Kidney metabolites of sedentary and endurance-trained adult female and male F344 rats

Adult F344 rats of both sexes either ran on a treadmill five days a week for eight weeks, at about 70% of maximal oxygen uptake with progressively longer sessions, or were placed on a stationary treadmill on the same schedule as sedentary controls. Kidneys were ground to powder and profiled by untargeted reversed-phase LC-MS in negative ion mode, which favours acidic metabolites such as fatty acids, bile acids and amino acids.

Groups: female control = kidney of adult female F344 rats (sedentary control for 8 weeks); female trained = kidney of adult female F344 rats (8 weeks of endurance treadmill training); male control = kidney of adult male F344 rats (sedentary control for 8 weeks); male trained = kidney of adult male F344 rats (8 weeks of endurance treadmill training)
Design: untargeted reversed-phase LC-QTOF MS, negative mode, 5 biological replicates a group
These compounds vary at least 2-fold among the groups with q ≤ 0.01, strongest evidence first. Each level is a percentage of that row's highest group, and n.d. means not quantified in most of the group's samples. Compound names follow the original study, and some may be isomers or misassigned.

| molecule | female control | female trained | male control | male trained |
| --- | --- | --- | --- | --- |
| Glycochenodeoxycholic acid | 100 | 71 | 19 | 14 |
| Glycocholic acid | 100 | 85 | 31 | 12 |
| Glycohyocholic acid | 100 | 84 | 31 | 12 |
| Tyrosine | 100 | 92 | 29 | 33 |
| Glycoursodeoxycholic acid | 100 | 76 | 28 | 20 |
| FA 24:0 | 49 | 48 | 95 | 100 |
| FA 8:0;O | 52 | 47 | 72 | 100 |

Glycine-conjugated bile acids (glycocholic, glycochenodeoxycholic, glycohyocholic and glycoursodeoxycholic acid) are highest in female kidneys and several-fold lower in males, with trained females slightly below sedentary females. Tyrosine follows the same female-high pattern, while the saturated very-long-chain fatty acid FA 24:0 is about twice as high in males. Bile acids reach the kidney from the circulation, so their levels partly reflect blood and plasma within the tissue.